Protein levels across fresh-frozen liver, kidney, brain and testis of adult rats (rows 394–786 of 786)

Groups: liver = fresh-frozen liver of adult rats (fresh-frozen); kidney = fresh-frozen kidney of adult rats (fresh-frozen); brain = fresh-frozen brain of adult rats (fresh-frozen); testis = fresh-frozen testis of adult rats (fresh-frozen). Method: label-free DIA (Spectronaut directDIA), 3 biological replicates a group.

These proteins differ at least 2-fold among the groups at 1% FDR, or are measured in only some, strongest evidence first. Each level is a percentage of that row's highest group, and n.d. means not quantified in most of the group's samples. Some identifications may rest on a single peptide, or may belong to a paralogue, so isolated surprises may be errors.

gene name	liver	kidney	brain	testis
Atp5mk	55	100	87	37
Pabpn1	31	28	47	100
Ewsr1	36	35	29	100
Tmpo	41	73	100	45
Ranbp1	29	29	55	100
Cstb	31	100	57	36
Rps7	100	62	41	69
LOC134480579	100	58	35	61
Ndufs8	48	85	100	39
Ehd1	33	100	36	38
Gstt3	44	100	20	32
Tmed9	100	45	33	57
Ppp1cb	29	50	100	98
Rplp2	100	51	32	56
Pacsin2	54	100	48	34
Lrpap1	38	100	28	30
Erp44	100	89	36	76
Csnk2a1	38	50	100	53
Dnpep	22	36	22	100
Pdhb	35	89	100	53
Gclm	74	100	20	29
Galk1	100	43	30	64
Gstp1	24	99	100	76
Tsg101	32	46	100	91
Rps8	100	57	39	69
Pa2g4	48	50	39	100
Myl9	28	42	26	100
Pmm2	87	100	37	61
Ppib	100	51	37	58
Rps20	100	58	35	62
Glrx5	80	100	82	41
Larp1	65	32	62	100
Grpel1	99	100	42	53
Ndufa5	51	100	99	40
Ndufa9	46	88	100	36
Anxa2	24	87	30	100
Ddx39a	26	29	37	100
Dnaja3	87	100	68	43
Rap1a	33	57	100	49
Psme2	100	74	36	83
Septin2	30	54	100	59
Ssr4	100	40	32	41
Cdc42	35	59	100	49
Abat	38	47	100	28
Atp2a1	37	39	100	42
Rpl14	100	60	42	85
Tln1	61	100	33	53
Bckdhb	100	84	31	29
Rps21	100	51	30	47
Abcd3	100	87	36	73
Rpl26	100	62	41	75
Cpt2	93	49	25	100
Gstt2	100	66	35	30
Ilf3	32	38	52	100
Atl3	100	32	47	69
Snd1	100	38	32	28
Rpl32	100	62	38	67
Atp2a2	40	42	100	39
Hacd3	66	23	85	100
Rps3a	100	59	38	64
Rpl19	100	62	35	67
Actn4	51	100	31	18
Mtdh	100	57	51	35
Ipo7	35	36	87	100
Hnrnpa0	29	29	43	100
Rpl13a	100	59	40	75
Tmed10	100	69	42	82
Sae1	28	47	50	100
Rpl6	100	62	39	71
Erh	36	34	44	100
Rab11b	36	96	92	100
Gfm1	57	100	55	34
Gmps	27	28	34	100
Map2k2	36	42	100	44
Anxa3	100	58	72	28
Tkt	100	84	42	24
Glrx3	25	31	30	100
Rpl27	100	58	42	77
Atp5me	70	95	100	39
Cisd2	72	89	100	36
Ndufs3	51	98	100	41
Sri	35	88	80	100
Atox1	100	58	36	58
Kctd12	25	40	100	59
Rpl18	100	58	41	79
Ppp1r7	32	32	97	100
Cacybp	32	30	49	100
Eef1a1	82	61	42	100
Itgb1	55	100	38	38
Gfus	33	28	24	100
Cox5a	60	100	72	40
Rps5	100	57	40	67
C3	90	64	32	100
Gclc	44	100	18	21
Prkaca	29	36	95	100
Banf1	27	52	49	100
Fkbp1a	44	32	100	62
Actg1	41	82	100	53
Gamt	100	32	23	58
Rpl5	100	57	38	63
Nudc	34	27	41	100
Rps15	100	62	37	67
Txnrd1	79	100	46	40
Ilk	55	100	40	37
Yes1	33	53	100	69
Ndufaf4	70	100	92	44
Uqcrfs1	57	100	96	44
Rpl4	100	59	41	71
Rpl22	100	64	43	77
Rab14	43	71	100	65
Fga	100	77	29	51
Anxa5	39	100	77	92
Rpl10a	100	63	40	73
Vcl	71	100	46	95
Ech1	100	66	36	43
Rps17	100	60	39	68
Pdhx	40	78	100	48
Atp5mg	61	100	100	39
Pcbp2	33	41	65	100
Rps19	100	61	40	68
Cnbp	64	45	40	100
Gk	100	77	25	90
Atxn2l	43	34	56	100
Rps12l12	100	61	40	66
Zyx	44	65	47	100
Tpm1	83	71	100	45
Tomm70	42	38	100	49
Rpl23	100	58	42	74
Rps27l	100	70	43	73
Atp2a3	39	42	100	40
Rps13	100	67	44	72
Psmb5	34	58	70	100
Calu	100	53	44	71
Rpl7a	100	62	42	67
Coro1c	44	53	100	27
Cand1	28	29	64	100
Cops6	32	43	69	100
Wdr1	37	65	100	45
Lonp1	82	100	57	47
Snrpd3	35	42	42	100
Ndufs5	51	100	97	42
Capza1	44	55	72	100
Mug1	100	56	32	87
Stt3a	100	39	35	83
Hspa9	84	100	47	44
Vdac3	30	42	91	100
Ndufv1	49	99	100	43
Mecr	100	84	42	38
A1i3	100	61	32	90
Nans	100	95	67	48
Gcn1	47	44	32	100
Ensa	39	38	100	53
Rps2	100	61	40	65
Timm13	100	78	55	44
Rps11	100	67	46	78
Cp	73	100	39	98
Glul	32	22	100	38
Cluh	100	96	42	55
Chtopl1	32	30	38	100
Ahnak	24	100	31	66
Matr3	36	35	74	100
Oscp1	100	55	34	49
Kpnb1	41	35	64	100
Kif5b	45	87	100	91
Cct2	30	28	36	100
Prdx5	100	85	66	25
Dnajb11	76	42	36	100
Hbb	100	70	50	27
Rps24	100	64	42	73
Eif6	70	64	45	100
Bcap31	100	57	41	47
Rplp0	100	60	46	79
Rpl11	100	62	43	76
Rangap1	44	39	49	100
Puf60	42	51	66	100
Rpl27a	100	61	41	65
Uqcrc2	50	94	100	44
Mgll	42	100	51	39
Phb1	100	74	62	45
Hmox2	31	27	43	100
Cnpy2	100	64	50	47
Rps18	100	63	46	77
Sub1	35	49	52	100
Srsf3	36	43	52	100
Sod2	68	100	71	38
Rhoa	47	77	100	49
Vapb	64	57	100	43
Snx2	49	100	50	45
Sar1b	100	46	39	45
Gphn	61	52	100	39
Col1a2	21	62	21	100
Ppid	43	38	100	60
Hnrnpm	54	50	43	100
Ddx5	38	46	50	100
Rpl3	100	63	41	69
Tpp2	31	28	37	100
Ptges3	31	31	34	100
Elob	31	40	58	100
Cct8	32	30	38	100
Rps6	100	62	42	65
Rpl7	100	64	45	81
Cops5	33	43	68	100
Mesd	27	46	28	100
Rab7a	54	100	92	46
Rps3	100	66	47	83
Fis1	46	81	100	85
Set	42	53	54	100
Cyc1	49	89	100	45
Ube2n	37	48	100	97
Vars1	51	35	51	100
Eif5b	56	59	41	100
Oat	51	100	40	32
Uggt1	100	49	44	54
Ddx6	39	44	70	100
Skp1	35	48	100	92
Pebp1	22	26	37	100
Cct3	35	31	39	100
Gsto1	99	100	76	46
Eif4e	40	40	42	100
Tmed2	100	63	46	94
Ube2v1	40	50	100	88
Clu	28	29	41	100
Tcp1	32	30	39	100
Cox6c2	60	100	80	41
Snrpd2	44	46	44	100
Rps25	100	62	40	66
Get3	35	54	80	100
Lypla1	76	100	39	54
Myh9	76	100	29	26
Usp5	41	52	100	81
Pnp	100	51	36	41
Txn	83	100	47	39
Cct5	34	31	38	100
Macrod1	88	100	63	36
Fus	39	42	53	100
C1qbp	73	94	100	41
Safb	37	42	55	100
Cnn3	67	100	61	26
Cct4	32	31	37	100
Myo1d	33	56	100	32
Naa15	44	52	68	100
Cisd1	46	100	60	50
Pgam2	36	61	100	54
Rpl15	100	70	49	89
Rbm8a	40	47	49	100
Lasp1	58	75	100	27
Capns1	47	74	100	42
Snx3	46	100	53	47
Hnrnpl	40	47	61	100
Gatd1	43	74	100	48
Tardbp	39	51	65	100
Rplp1	100	60	47	84
Apoa1	100	61	36	70
Vps35	49	80	100	73
Sarnp	51	38	44	100
Rpl8	100	64	46	71
Eif2s1	65	57	47	100
Cox4i1	53	100	74	43
Bpnt1	34	59	66	100
Cox6a1	63	100	87	47
Aprt	62	100	53	41
Fubp1	38	60	64	100
Dhx9	43	49	62	100
Snrpa	43	44	47	100
Arf5	47	47	100	64
Cap1	49	63	80	100
Hnrnph3	35	36	67	100
Tufm	57	100	64	47
Kars1	47	38	38	100
Rpl35a	100	72	48	85
Suclg1	79	100	49	42
Plec	58	38	100	56
Ckap4	31	100	45	42
Ufm1	100	56	42	41
Rmdn3	95	91	100	43
Api5	39	44	42	100
Snrpa1	57	50	50	100
Snrnp200	43	45	50	100
Hgs	42	61	100	60
Cct7	39	36	42	100
Spr	100	78	45	56
Eprs1	100	55	49	90
Eef2	100	61	49	78
Alyref	50	47	50	100
Slc4a1	100	87	49	35
Eif3f	68	56	48	100
Hspa8	55	64	100	47
Stip1	45	37	67	100
Rps4x	100	62	44	60
Dhx15	39	53	49	100
Mtarc2	76	100	48	60
Cse1l	38	37	45	100
Pcyox1	55	49	100	61
Blvra	74	100	65	37
Fbl	91	92	47	100
Anxa11	55	100	43	70
Ccar2	49	57	74	100
Lypla2	90	62	100	43
Rpl10l	100	60	42	63
Sf3b3	44	48	53	100
Sacm1l	98	100	84	49
Nampt	100	66	47	52
Eef1g	46	36	42	100
Hp1bp3	38	71	100	49
Flna	53	100	37	82
Hbb-b1	100	73	57	31
Dync1i2	42	70	75	100
Eftud2	52	52	49	100
Ncl	57	50	46	100
Twf1	50	100	56	81
Carhsp1	100	38	33	87
Ssb	42	50	53	100
Guk1	46	59	100	83
Prkar1a	37	47	58	100
Hdac6	40	100	69	67
Sf3a1	53	53	44	100
Glo1	55	45	100	54
Wars1	47	66	100	80
Eif3i	68	66	49	100
Hsdl2	58	100	49	50
Hba-a1	100	74	56	33
Elavl1	43	47	54	100
Cast	100	48	41	55
Ddx39b	44	55	63	100
Snrnp70	45	45	51	100
Tbcb	49	47	92	100
Copg1	100	97	49	64
Eif4a3	44	51	52	100
Septin9	40	37	100	69
Dbi	100	43	50	62
A1m	100	62	40	44
Sf3b1	47	57	55	100
Capza2	49	60	100	48
Cops2	37	54	81	100
Hnrnpd	46	52	88	100
Tm9sf2	51	44	44	100
Me1	43	47	42	100
Fgg	100	73	41	66
Hnrnph1	46	58	69	100
Prpf19	48	51	64	100
Ola1	48	52	100	72
Acin1	46	45	69	100
Hdhd2	39	53	99	100
Psmb3	47	43	54	100
Hnrnpll	41	44	54	100
Eif4g2	45	72	65	100
Prdx3	47	100	56	56
Clint1	66	100	45	56
Cfl2	50	45	100	50
Nln	100	71	50	46
Coq7	94	100	47	90
Eif4a2	43	45	57	100
Pfkl	44	57	100	53
Erlin2	50	59	47	100
Srsf1	45	59	60	100
Rbm14	55	47	54	100
Psma3	58	49	54	100
Slc25a1	100	64	44	44
U2af2	46	51	50	100
Arpc3	50	78	100	45
Hnrnpab	74	72	42	100
Hnrnpr	50	59	91	100
Mlec	91	73	43	100
Arhgdia	47	64	100	52
Cops3	48	52	85	100
H1-0	42	100	73	36
Eif1	53	58	47	100
Cct6a	45	45	49	100
Actr2	51	74	100	43
Ube2d3	44	53	72	100
Mydgf	79	47	48	100
Arpc2	52	71	100	47
Fkbp4	64	46	60	100
Upf1	48	50	49	100
Arl1	46	58	51	100
Dcps	47	72	99	100
Cul4a	60	49	57	100
Prps1	47	48	100	66
Ddb1	49	47	66	100
Cyb5r3	100	58	43	45
Ctnna1	87	100	59	45
Rab18	63	48	89	100
Gps1	44	47	66	100
Fgb	100	78	44	69
Acat2	100	49	88	76
Actr3	55	77	100	47
Tagln	49	84	74	100
Nedd8	59	49	80	100
Myl6	65	100	45	48
Sh3bgrl3	44	68	100	72
Fn3krp	48	57	100	80
Ube2l3	46	50	60	100
Eif3m	49	49	54	100